## Protein profiles across body tissues, mucus and nematocysts of the sea anemone Actinia fragacea

Wild Actinia fragacea anemones were collected from the intertidal zone near Porto, Portugal. Column (body wall), acrorhagi (defensive stinging swellings at the column margin), tentacles, mesenterial filaments (digestive structures lining the gut cavity) and secreted mucus were sampled. Nematocysts, the stinging capsules that deliver venom, were released from tentacles by osmotic lysis, then filtered and concentrated. No transcriptome was available for these animals, so proteins were identified against a cnidarian database, and most names come from the close relative Actinia tenebrosa.

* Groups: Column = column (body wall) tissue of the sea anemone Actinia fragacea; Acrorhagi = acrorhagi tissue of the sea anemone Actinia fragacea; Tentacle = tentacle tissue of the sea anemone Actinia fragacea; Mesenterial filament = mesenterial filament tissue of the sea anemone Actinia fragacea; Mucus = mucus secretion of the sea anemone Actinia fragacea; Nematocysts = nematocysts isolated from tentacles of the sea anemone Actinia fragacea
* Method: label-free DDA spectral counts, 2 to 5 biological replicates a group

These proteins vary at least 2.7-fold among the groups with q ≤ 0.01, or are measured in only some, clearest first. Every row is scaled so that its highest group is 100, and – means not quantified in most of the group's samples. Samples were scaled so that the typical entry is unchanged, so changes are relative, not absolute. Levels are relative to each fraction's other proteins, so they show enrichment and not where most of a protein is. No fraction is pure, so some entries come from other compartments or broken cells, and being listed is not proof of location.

* LOC116287357 (Uncharacterized protein LOC116287357) [A0A6P8H0D8]: Column = 38, Acrorhagi = 10, Tentacle = 3, Mesenterial filament = 3, Mucus = 24, Nematocysts = 100
* LOC116290534 (Rootletin-like isoform X1) [A0A6P8HCS5]: Column = 2, Acrorhagi = 2, Tentacle = 8, Mesenterial filament = 100, Mucus = 3, Nematocysts = 10
* LOC116303332 (Clathrin heavy chain) [A0A6P8IR16]: Column = 49, Acrorhagi = –, Tentacle = 2, Mesenterial filament = 38, Mucus = 28, Nematocysts = 100
* LOC116303960 (Uncharacterized protein LOC116303960) [A0A6P8IT64]: Column = 100, Acrorhagi = 15, Tentacle = 4, Mesenterial filament = –, Mucus = 56, Nematocysts = 2
* LOC116288316 (Acidic mammalian chitinase-like) [A0A6P8HE76]: Column = 4, Acrorhagi = –, Tentacle = 4, Mesenterial filament = 100, Mucus = 4, Nematocysts = –
* LOC116305706 (Protocadherin-like protein) [A0A6P8J133]: Column = 4, Acrorhagi = 4, Tentacle = 100, Mesenterial filament = 22, Mucus = –, Nematocysts = 4
* LOC116307000 (chitinase) [A0A6P8J0J2]: Column = 6, Acrorhagi = 15, Tentacle = –, Mesenterial filament = 100, Mucus = –, Nematocysts = 3
* LOC116287602 (GFP-like non-fluorescent chromoprotein FP595) [A0A6P8H3W9]: Column = 67, Acrorhagi = 100, Tentacle = 95, Mesenterial filament = 2, Mucus = 41, Nematocysts = 69
* LOC116305383 (Protocadherin-like protein) [A0A6P8IZC5]: Column = 100, Acrorhagi = 97, Tentacle = 74, Mesenterial filament = 37, Mucus = 81, Nematocysts = 4
* LOC116302483 (Major antigen-like) [A0A6P8IMP2]: Column = 48, Acrorhagi = 100, Tentacle = 64, Mesenterial filament = –, Mucus = 5, Nematocysts = 11
* LOC116301747 (ZP domain-containing protein-like isoform X1) [A0A6P8IIX6]: Column = 78, Acrorhagi = 91, Tentacle = 100, Mesenterial filament = 13, Mucus = 19, Nematocysts = 4
* LOC116305663 (Calmodulin-like) [A0A6P8IVY9]: Column = –, Acrorhagi = 38, Tentacle = 100, Mesenterial filament = 22, Mucus = 22, Nematocysts = 5
* LOC116290559 (Peptidyl-glycine alpha-amidating monooxygenase B-like isoform X1) [A0A6P8HEP5]: Column = 29, Acrorhagi = 46, Tentacle = 24, Mesenterial filament = 11, Mucus = 100, Nematocysts = 5
* P0DUW9 (DELTA-actitoxin-Afr1d): Column = 9, Acrorhagi = 6, Tentacle = 6, Mesenterial filament = 7, Mucus = 100, Nematocysts = 13
* LOC116295494 (A disintegrin and metalloproteinase with thrombospondin motifs 18-like) [A0A6P8HS17]: Column = 44, Acrorhagi = 100, Tentacle = 10, Mesenterial filament = 11, Mucus = 12, Nematocysts = 7
* LOC116305530 (Acidic mammalian chitinase-like) [A0A6P8IZG9]: Column = 8, Acrorhagi = –, Tentacle = 8, Mesenterial filament = 100, Mucus = –, Nematocysts = 3
* LOC116296194 (Uncharacterized protein LOC116296194) [A0A6P8HUF2]: Column = 7, Acrorhagi = –, Tentacle = 7, Mesenterial filament = 100, Mucus = –, Nematocysts = 10
* LOC116299720 (Dynein heavy chain, cytoplasmic) [A0A6P8I8B9]: Column = 2, Acrorhagi = –, Tentacle = –, Mesenterial filament = 13, Mucus = 35, Nematocysts = 100
* LOC116296968 (Nucleoside diphosphate kinase) [A0A6P8I8H1]: Column = 6, Acrorhagi = 6, Tentacle = 100, Mesenterial filament = 13, Mucus = 55, Nematocysts = 51
* LOC116286477 (ZP domain-containing protein-like) [A0A6P8H8V9]: Column = 68, Acrorhagi = 84, Tentacle = 100, Mesenterial filament = 18, Mucus = 32, Nematocysts = 9
* LOC116301744 (ZP domain-containing protein-like) [A0A6P8IIX3]: Column = 45, Acrorhagi = 100, Tentacle = 95, Mesenterial filament = 14, Mucus = 18, Nematocysts = 5
* LOC116301995 (GRIP and coiled-coil domain-containing protein 2-like) [A0A6P8IJG5]: Column = –, Acrorhagi = 11, Tentacle = 100, Mesenterial filament = –, Mucus = –, Nematocysts = 55
* LOC116294985 (Uncharacterized protein LOC116294985) [A0A6P8I0Y9]: Column = 41, Acrorhagi = 100, Tentacle = 76, Mesenterial filament = 8, Mucus = 9, Nematocysts = 50
* LOC116295041 (KappaPI-actitoxin-Avd3e-like) [A0A6P8HTQ4]: Column = 7, Acrorhagi = 15, Tentacle = 10, Mesenterial filament = 3, Mucus = 100, Nematocysts = 9
* LOC116306524 (Myosin-2 essential light chain-like) [A0A6P8J4P7]: Column = 6, Acrorhagi = 13, Tentacle = 100, Mesenterial filament = 19, Mucus = 26, Nematocysts = 28
* LOC116296709 (Adseverin-like) [A0A6P8I6H3]: Column = 31, Acrorhagi = 41, Tentacle = 59, Mesenterial filament = 5, Mucus = –, Nematocysts = 100
* LOC116291172 (Small ribosomal subunit protein uS5) [A0A6P8HCJ6]: Column = 35, Acrorhagi = 11, Tentacle = 22, Mesenterial filament = 85, Mucus = 21, Nematocysts = 100
* LOC116300912 (60S ribosomal protein L4-like) [A0A6P8IGA8]: Column = 27, Acrorhagi = 10, Tentacle = 46, Mesenterial filament = 88, Mucus = 10, Nematocysts = 100
* LOC116299876 (Glutamyl aminopeptidase-like) [A0A6P8IDN8]: Column = 7, Acrorhagi = 16, Tentacle = 8, Mesenterial filament = –, Mucus = 100, Nematocysts = 20
* LOC116306798 (Unconventional myosin-VI-like isoform X1) [A0A6P8J413]: Column = 16, Acrorhagi = 7, Tentacle = –, Mesenterial filament = –, Mucus = 19, Nematocysts = 100
* LOC116301762 (Uncharacterized protein LOC116301762) [A0A6P8IJX0]: Column = 12, Acrorhagi = 38, Tentacle = 100, Mesenterial filament = 56, Mucus = 36, Nematocysts = 11
* LOC116290089 (Metalloendopeptidase) [A0A6P8HBG8]: Column = –, Acrorhagi = 10, Tentacle = –, Mesenterial filament = 100, Mucus = –, Nematocysts = 5
* LOC116306804 (Tropomyosin-1-like) [A0A6P8J419]: Column = 7, Acrorhagi = 27, Tentacle = 100, Mesenterial filament = 34, Mucus = 20, Nematocysts = 41
* LOC116298543 (Uncharacterized protein LOC116298543) [A0A6P8ICS9]: Column = 5, Acrorhagi = 9, Tentacle = –, Mesenterial filament = –, Mucus = 36, Nematocysts = 100
* LOC116289565 (Actin-related protein 2) [A0A6P8HB76]: Column = 21, Acrorhagi = –, Tentacle = –, Mesenterial filament = 11, Mucus = 80, Nematocysts = 100
* LOC116287358 (Uncharacterized protein LOC116287358 isoform X1) [A0A6P8H366]: Column = 15, Acrorhagi = 12, Tentacle = 6, Mesenterial filament = –, Mucus = 24, Nematocysts = 100
* LOC116297172 (MAM and LDL-receptor class A domain-containing protein 2-like) [A0A6P8I808]: Column = –, Acrorhagi = 6, Tentacle = 9, Mesenterial filament = 5, Mucus = –, Nematocysts = 100
* LOC116309065 (Calmodulin-like isoform X1) [A0A6P8J5S5]: Column = 71, Acrorhagi = 99, Tentacle = 100, Mesenterial filament = 28, Mucus = 16, Nematocysts = 13
* LOC116288313 (Chitinase-3-like protein 1) [A0A6P8H3L0]: Column = –, Acrorhagi = –, Tentacle = –, Mesenterial filament = 100, Mucus = –, Nematocysts = 6
* LOC116308665 (Flotillin-1-like) [A0A6P8JF55]: Column = 98, Acrorhagi = 9, Tentacle = 7, Mesenterial filament = 34, Mucus = 54, Nematocysts = 100
* LOC116290094 (Dolichyl-diphosphooligosaccharide--protein glycosyltransferase subunit 2) [A0A6P8HJS3]: Column = 16, Acrorhagi = 11, Tentacle = 9, Mesenterial filament = 45, Mucus = 25, Nematocysts = 100
* LOC116288785 (Reticulocalbin-2-like) [A0A6P8HFX3]: Column = –, Acrorhagi = 6, Tentacle = 100, Mesenterial filament = –, Mucus = –, Nematocysts = 12
* LOC116290685 (40S ribosomal protein S4) [A0A6P8HDA6]: Column = 38, Acrorhagi = 14, Tentacle = 41, Mesenterial filament = 82, Mucus = 39, Nematocysts = 100
* LOC116305119 (40S ribosomal protein S8) [A0A6P8IUU3]: Column = 28, Acrorhagi = 14, Tentacle = 18, Mesenterial filament = 55, Mucus = 26, Nematocysts = 100
* LOC116306661 (Polyamine oxidase 1-like) [A0A6P8J550]: Column = 8, Acrorhagi = 10, Tentacle = 11, Mesenterial filament = 10, Mucus = 100, Nematocysts = 66
* LOC116307680 (Acidic mammalian chitinase-like) [A0A6P8J1N3]: Column = 26, Acrorhagi = –, Tentacle = 13, Mesenterial filament = 100, Mucus = 8, Nematocysts = 10
* A0A515MEM9 (DELTA-actitoxin-Afr1e): Column = 25, Acrorhagi = 10, Tentacle = 9, Mesenterial filament = 28, Mucus = 100, Nematocysts = 69
* LOC116289450 (Nascent polypeptide-associated complex subunit alpha, muscle-specific form-like isoform X1) [A0A6P8H9N4]: Column = –, Acrorhagi = 6, Tentacle = 17, Mesenterial filament = –, Mucus = –, Nematocysts = 100
* LOC116307005 (Uncharacterized protein LOC116307005) [A0A6P8J4T9]: Column = 3, Acrorhagi = –, Tentacle = –, Mesenterial filament = 4, Mucus = –, Nematocysts = 100
* LOC116296688 (Uncharacterized protein LOC116296688) [A0A6P8HZ90]: Column = 100, Acrorhagi = 9, Tentacle = 11, Mesenterial filament = 42, Mucus = 56, Nematocysts = 79
* LOC116290938 (Uncharacterized protein LOC116290938) [A0A6P8HMQ5]: Column = 98, Acrorhagi = 100, Tentacle = 91, Mesenterial filament = 23, Mucus = 56, Nematocysts = 78
* LOC116289070 (Uncharacterized protein LOC116289070) [A0A6P8H8J2]: Column = 48, Acrorhagi = 45, Tentacle = 38, Mesenterial filament = 14, Mucus = 100, Nematocysts = 86
* LOC116289999 (Uncharacterized protein LOC116289999) [A0A6P8HJQ9]: Column = –, Acrorhagi = –, Tentacle = –, Mesenterial filament = 100, Mucus = –, Nematocysts = 8
* LOC116294644 (E1 ubiquitin-activating enzyme) [A0A6P8HP33]: Column = 28, Acrorhagi = 13, Tentacle = 10, Mesenterial filament = 48, Mucus = 87, Nematocysts = 100
* LOC116296164 (Hemicentin-1-like) [A0A6P8I5H0]: Column = 8, Acrorhagi = –, Tentacle = –, Mesenterial filament = 10, Mucus = 40, Nematocysts = 100
* LOC116292777 (Vitelline membrane outer layer protein 1 homolog) [A0A6P8HLZ2]: Column = 33, Acrorhagi = 33, Tentacle = 11, Mesenterial filament = 11, Mucus = 100, Nematocysts = 85
* LOC116294198 (Translation elongation factor 2-like) [A0A6P8HY58]: Column = 50, Acrorhagi = 17, Tentacle = 6, Mesenterial filament = 44, Mucus = 74, Nematocysts = 100
* LOC116286609 (Uncharacterized protein LOC116286609) [A0A6P8H8E7]: Column = 10, Acrorhagi = 12, Tentacle = –, Mesenterial filament = 5, Mucus = 100, Nematocysts = –
* LOC116303049 (Actin-like) [A0A6P8IPH7]: Column = 100, Acrorhagi = 49, Tentacle = 60, Mesenterial filament = 11, Mucus = 45, Nematocysts = 50
* LOC116290231 (Uncharacterized protein LOC116290231) [A0A6P8HK77]: Column = 73, Acrorhagi = 73, Tentacle = 27, Mesenterial filament = 10, Mucus = 48, Nematocysts = 100
* LOC116287676 (scavenger receptor cysteine-rich domain superfamily protein-like) [A0A6P8H440]: Column = 13, Acrorhagi = 22, Tentacle = 38, Mesenterial filament = 14, Mucus = 100, Nematocysts = 12
* LOC116289243 (50 kDa hatching enzyme-like) [A0A6P8HHB5]: Column = –, Acrorhagi = –, Tentacle = 14, Mesenterial filament = 100, Mucus = –, Nematocysts = –
* LOC116301324 (Deleted in malignant brain tumors 1 protein-like) [A0A6P8IHA4]: Column = 15, Acrorhagi = 19, Tentacle = 28, Mesenterial filament = 10, Mucus = 100, Nematocysts = 17
* LOC116303434 (Uncharacterized protein LOC116303434 isoform X1) [A0A6P8IP60]: Column = –, Acrorhagi = 26, Tentacle = 11, Mesenterial filament = –, Mucus = –, Nematocysts = 100
* LOC116300255 (Nucleobindin-2-like) [A0A6P8IEY0]: Column = 20, Acrorhagi = 92, Tentacle = 100, Mesenterial filament = 26, Mucus = 56, Nematocysts = 5
* LOC116290964 (Dehydrogenase/reductase SDR family member 6) [A0A6P8HG57]: Column = 37, Acrorhagi = 23, Tentacle = 23, Mesenterial filament = 10, Mucus = 100, Nematocysts = 36
* A0A6P8HC43 (Actinia tenebrosa protease inhibitors): Column = 37, Acrorhagi = 41, Tentacle = 28, Mesenterial filament = 26, Mucus = 100, Nematocysts = 14
* LOC116288248 (T-complex protein 1 subunit alpha) [A0A6P8H3E5]: Column = 59, Acrorhagi = –, Tentacle = 14, Mesenterial filament = 44, Mucus = 100, Nematocysts = 90
* B9W5G6 (DELTA-actitoxin-Afr1a): Column = 23, Acrorhagi = 28, Tentacle = 17, Mesenterial filament = 9, Mucus = 100, Nematocysts = 48
* LOC116302554 (Uncharacterized protein LOC116302554) [A0A6P8IME2]: Column = 41, Acrorhagi = 65, Tentacle = 30, Mesenterial filament = 19, Mucus = 9, Nematocysts = 100
* LOC116303925 (Uncharacterized protein LOC116303925) [A0A6P8IT01]: Column = –, Acrorhagi = –, Tentacle = –, Mesenterial filament = 100, Mucus = 12, Nematocysts = –
* LOC116300885 (Na(+)/H(+) exchange regulatory cofactor NHE-RF1-like) [A0A6P8IG82]: Column = 59, Acrorhagi = 76, Tentacle = 100, Mesenterial filament = 34, Mucus = 50, Nematocysts = 9
* LOC116296656 (Uncharacterized protein LOC116296656) [A0A6P8I6C6]: Column = 27, Acrorhagi = 71, Tentacle = 100, Mesenterial filament = 15, Mucus = 23, Nematocysts = 12
* LOC116297261 (Hemicentin-1-like) [A0A6P8I0R0]: Column = 100, Acrorhagi = 89, Tentacle = 14, Mesenterial filament = –, Mucus = 52, Nematocysts = 35
* LOC116297301 (Protein LONG AFTER FAR-RED 3-like) [A0A6P8I8H4]: Column = 17, Acrorhagi = 42, Tentacle = 99, Mesenterial filament = 100, Mucus = 46, Nematocysts = 13
* LOC116294986 (Uncharacterized protein LOC116294986) [A0A6P8HTI4]: Column = 100, Acrorhagi = 56, Tentacle = 44, Mesenterial filament = 14, Mucus = 50, Nematocysts = 92
* LOC116306141 (Natterin-4-like) [A0A6P8IY19]: Column = 16, Acrorhagi = 21, Tentacle = 13, Mesenterial filament = 25, Mucus = 100, Nematocysts = 15
* LOC116288938 (2-iminobutanoate/2-iminopropanoate deaminase-like isoform X2) [A0A6P8HGF7]: Column = 87, Acrorhagi = 100, Tentacle = 77, Mesenterial filament = 82, Mucus = 25, Nematocysts = 23
* LOC116299282 (ATP synthase subunit alpha) [A0A6P8ICY6]: Column = 21, Acrorhagi = 8, Tentacle = 18, Mesenterial filament = 63, Mucus = 55, Nematocysts = 100
* LOC116306201 (Actin-related protein 3) [A0A6P8J1Y2]: Column = 21, Acrorhagi = 18, Tentacle = 8, Mesenterial filament = 20, Mucus = 76, Nematocysts = 100
* LOC116287130 (Uncharacterized protein LOC116287130 isoform X1) [A0A6P8HAV6]: Column = 41, Acrorhagi = 100, Tentacle = 71, Mesenterial filament = 8, Mucus = 29, Nematocysts = 16
* LOC116299474 (CD109 antigen) [A0A6P8I7L3]: Column = 90, Acrorhagi = 87, Tentacle = 72, Mesenterial filament = 22, Mucus = 100, Nematocysts = 13
* LOC116291185 (Actin-related protein 2/3 complex subunit) [A0A6P8HNC4]: Column = 31, Acrorhagi = –, Tentacle = 17, Mesenterial filament = 13, Mucus = 60, Nematocysts = 100
* LOC116293413 (Mucin-5AC-like) [A0A6P8HLS4]: Column = 85, Acrorhagi = 100, Tentacle = 59, Mesenterial filament = 14, Mucus = 14, Nematocysts = 27
* LOC116302224 (Pyruvate carboxylase) [A0A6P8IKJ8]: Column = 37, Acrorhagi = –, Tentacle = –, Mesenterial filament = 20, Mucus = 9, Nematocysts = 100
* LOC116298534 (Glutamate dehydrogenase) [A0A6P8ICS6]: Column = 10, Acrorhagi = –, Tentacle = –, Mesenterial filament = 21, Mucus = –, Nematocysts = 100
* LOC116288480 (Uncharacterized protein LOC116288480 isoform X1) [A0A6P8H6L8]: Column = 32, Acrorhagi = 95, Tentacle = 100, Mesenterial filament = 10, Mucus = –, Nematocysts = 13
* LOC116290889 (Major vault protein) [A0A6P8HMK9]: Column = 20, Acrorhagi = 13, Tentacle = 18, Mesenterial filament = 61, Mucus = 48, Nematocysts = 100
* LOC116287354 (Small ribosomal subunit protein eS1) [A0A6P8H362]: Column = 39, Acrorhagi = 11, Tentacle = 11, Mesenterial filament = 47, Mucus = 63, Nematocysts = 100
* LOC116302270 (Fasciclin-2-like isoform X1) [A0A6P8ILU3]: Column = 91, Acrorhagi = 100, Tentacle = 80, Mesenterial filament = 31, Mucus = 65, Nematocysts = 25
* LOC116307558 (F-actin-capping protein subunit alpha) [A0A6P8JA57]: Column = 21, Acrorhagi = 22, Tentacle = 13, Mesenterial filament = 11, Mucus = 97, Nematocysts = 100
* LOC116301251 (Glutamate dehydrogenase) [A0A6P8IH17]: Column = 100, Acrorhagi = 79, Tentacle = 73, Mesenterial filament = 54, Mucus = 24, Nematocysts = 69
* LOC116298079 (Coatomer subunit beta) [A0A6P8IBR2]: Column = 66, Acrorhagi = –, Tentacle = –, Mesenterial filament = 21, Mucus = 13, Nematocysts = 100
* LOC116288924 (Band 4.1-like protein 1) [A0A6P8HGD4]: Column = 84, Acrorhagi = 100, Tentacle = 95, Mesenterial filament = 45, Mucus = 20, Nematocysts = 51
* LOC116296163 (Uncharacterized protein LOC116296163 isoform X1) [A0A6P8I4Z4]: Column = 24, Acrorhagi = 22, Tentacle = –, Mesenterial filament = 19, Mucus = 100, Nematocysts = 78
* LOC116301145 (Dynactin subunit 2-B-like) [A0A6P8IH23]: Column = 64, Acrorhagi = 100, Tentacle = 82, Mesenterial filament = 36, Mucus = 17, Nematocysts = 38
* LOC116296580 (Stress-70 protein, mitochondrial-like) [A0A6P8HYV7]: Column = 34, Acrorhagi = 17, Tentacle = 34, Mesenterial filament = 100, Mucus = 20, Nematocysts = 71
* LOC116290940 (Uncharacterized protein LOC116290940 isoform X2) [A0A6P8HMQ2]: Column = 72, Acrorhagi = 61, Tentacle = 100, Mesenterial filament = 15, Mucus = 87, Nematocysts = 16
* LOC116299620 (Deleted in malignant brain tumors 1 protein-like) [A0A6P8IDD0]: Column = 53, Acrorhagi = 100, Tentacle = 36, Mesenterial filament = 31, Mucus = 15, Nematocysts = 26
* LOC116296008 (Reticulocalbin-3) [A0A6P8HWS6]: Column = 41, Acrorhagi = 100, Tentacle = 83, Mesenterial filament = 38, Mucus = 12, Nematocysts = 16
* LOC116295518 (Very long-chain specific acyl-CoA dehydrogenase, mitochondrial) [A0A6P8HV19]: Column = 12, Acrorhagi = –, Tentacle = –, Mesenterial filament = 100, Mucus = –, Nematocysts = 62
* LOC116294151 (Elongation factor 1-alpha) [A0A6P8HMH9]: Column = 26, Acrorhagi = 17, Tentacle = 23, Mesenterial filament = 38, Mucus = 18, Nematocysts = 100
* LOC116295890 (Reticulocalbin-3) [A0A6P8HTJ0]: Column = 85, Acrorhagi = 100, Tentacle = 78, Mesenterial filament = 60, Mucus = 34, Nematocysts = 15
* LOC116297513 (Thimet oligopeptidase-like) [A0A6P8HZ08]: Column = 42, Acrorhagi = 24, Tentacle = 13, Mesenterial filament = 38, Mucus = 100, Nematocysts = 55
* LOC116301044 (Ribosome-binding protein 1-like) [A0A6P8IH09]: Column = 61, Acrorhagi = 91, Tentacle = 100, Mesenterial filament = 95, Mucus = 28, Nematocysts = 27
* LOC116301764 (Protein disulfide-isomerase) [A0A6P8IJX6]: Column = 34, Acrorhagi = 16, Tentacle = 20, Mesenterial filament = 43, Mucus = 100, Nematocysts = 51
* LOC116297040 (Aminopeptidase NAALADL1-like) [A0A6P8HXE0]: Column = 14, Acrorhagi = 100, Tentacle = –, Mesenterial filament = –, Mucus = –, Nematocysts = –
* LOC116289407 (Histone H4) [A0A6P8H706]: Column = 25, Acrorhagi = 23, Tentacle = 18, Mesenterial filament = 23, Mucus = 25, Nematocysts = 100
* LOC116291799 (RNA helicase) [A0A6P8HGB7]: Column = –, Acrorhagi = 14, Tentacle = –, Mesenterial filament = 18, Mucus = –, Nematocysts = 100
* LOC116288077 (Death-associated protein kinase 3-like) [A0A6P8H5A6]: Column = 49, Acrorhagi = 41, Tentacle = 39, Mesenterial filament = 15, Mucus = 100, Nematocysts = 43
* LOC116306377 (Cysteine and glycine-rich protein 1-like) [A0A6P8IYN5]: Column = 63, Acrorhagi = 71, Tentacle = 77, Mesenterial filament = 19, Mucus = 100, Nematocysts = 32
* LOC116305655 (Calmodulin-like protein 12) [A0A6P8IVY0]: Column = 47, Acrorhagi = 100, Tentacle = 94, Mesenterial filament = 36, Mucus = 55, Nematocysts = 21
* LOC116295876 (Osteoclast-stimulating factor 1) [A0A6P8I444]: Column = 42, Acrorhagi = 45, Tentacle = 51, Mesenterial filament = 19, Mucus = 100, Nematocysts = 24
* LOC116293968 (Leukocyte elastase inhibitor-like) [A0A6P8HXD8]: Column = 56, Acrorhagi = 18, Tentacle = –, Mesenterial filament = 19, Mucus = 100, Nematocysts = 43
* LOC116292528 (Superoxide dismutase) [A0A6P8HSS1]: Column = 49, Acrorhagi = 52, Tentacle = 59, Mesenterial filament = 100, Mucus = 33, Nematocysts = 21
* LOC116303199 (Uncharacterized protein LOC116303199) [A0A6P8IQL5]: Column = 59, Acrorhagi = 23, Tentacle = 23, Mesenterial filament = 34, Mucus = 100, Nematocysts = 98
* LOC116288167 (Guanine nucleotide-binding protein subunit alpha) [A0A6P8H5S7]: Column = 52, Acrorhagi = –, Tentacle = –, Mesenterial filament = 21, Mucus = 74, Nematocysts = 100
* LOC116293591 (Endothelin-converting enzyme 1-like) [A0A6P8HMF6]: Column = 21, Acrorhagi = 100, Tentacle = –, Mesenterial filament = –, Mucus = –, Nematocysts = –
* LOC116303685 (F-actin-capping protein subunit beta) [A0A6P8IPY4]: Column = 21, Acrorhagi = 30, Tentacle = 43, Mesenterial filament = 99, Mucus = 100, Nematocysts = 97
* LOC116287308 (Tropomyosin-2-like) [A0A6P8H2K8]: Column = 78, Acrorhagi = 100, Tentacle = 69, Mesenterial filament = 39, Mucus = 26, Nematocysts = 25
* LOC116295432 (EGF and laminin G domain-containing protein-like) [A0A6P8HRT5]: Column = 95, Acrorhagi = 100, Tentacle = 75, Mesenterial filament = 63, Mucus = 67, Nematocysts = 33
* LOC116305270 (Chloride intracellular channel exc-4-like) [A0A6P8IYY3]: Column = 48, Acrorhagi = 26, Tentacle = 41, Mesenterial filament = 23, Mucus = 100, Nematocysts = 42
* LOC116286621 (Uncharacterized protein LOC116286621) [A0A6P8GZW3]: Column = 37, Acrorhagi = 50, Tentacle = 30, Mesenterial filament = 24, Mucus = 84, Nematocysts = 100
* LOC116302103 (Ubiquitin-ribosomal protein eS31 fusion protein) [A0A6P8IJS6]: Column = 52, Acrorhagi = 68, Tentacle = 77, Mesenterial filament = 100, Mucus = 57, Nematocysts = 31
* LOC116286544 (Fibronectin type III domain-containing protein-like) [A0A6P8GZP3]: Column = 100, Acrorhagi = 83, Tentacle = 77, Mesenterial filament = 45, Mucus = 50, Nematocysts = 26
* LOC116305200 (Trefoil factor 2-like) [A0A6P8IY78]: Column = 43, Acrorhagi = 62, Tentacle = 40, Mesenterial filament = 32, Mucus = 100, Nematocysts = 95
* LOC116303629 (Tropomyosin-like) [A0A6P8IPS3]: Column = 47, Acrorhagi = 99, Tentacle = 100, Mesenterial filament = 54, Mucus = 37, Nematocysts = 29
* LOC116294961 (Reticulocalbin-3) [A0A6P8HQ76]: Column = 53, Acrorhagi = 100, Tentacle = 94, Mesenterial filament = 61, Mucus = 29, Nematocysts = 26
* LOC116294251 (peptidylprolyl isomerase) [A0A6P8HPY9]: Column = 61, Acrorhagi = 57, Tentacle = 100, Mesenterial filament = 35, Mucus = 25, Nematocysts = 27
* LOC116306424 (Calbindin-32-like isoform X1) [A0A6P8J2P9]: Column = 58, Acrorhagi = 100, Tentacle = 74, Mesenterial filament = 30, Mucus = 49, Nematocysts = –
* LOC116302246 (2,3-bisphosphoglycerate-independent phosphoglycerate mutase) [A0A6P8IKM3]: Column = 33, Acrorhagi = 25, Tentacle = 39, Mesenterial filament = 64, Mucus = 100, Nematocysts = 34
* LOC116302668 (Uncharacterized protein LOC116302668) [A0A6P8IM20]: Column = 66, Acrorhagi = 100, Tentacle = 88, Mesenterial filament = 81, Mucus = 70, Nematocysts = 30
* LOC116309061 (Calmodulin-like protein 12) [A0A6P8J6M5]: Column = 46, Acrorhagi = 90, Tentacle = 100, Mesenterial filament = 71, Mucus = 40, Nematocysts = 28

Three chitinase-like proteins and rootletin, a ciliary rootlet protein, peak in the mesenterial filaments, which fits a ciliated digestive tissue. The pore-forming actinoporin DELTA-actitoxin-Afr1d and a Kunitz-type KappaPI-actitoxin-like protein are highest in mucus. The nematocyst preparation also carries its highest levels of ribosomal proteins, clathrin heavy chain and cytoplasmic dynein, so it contains general cellular material besides capsule contents, and it came from different animals than the other samples. The tissues and mucus all came from only three animals, so the four or five replicates of some tissues include repeat measurements of the same individuals.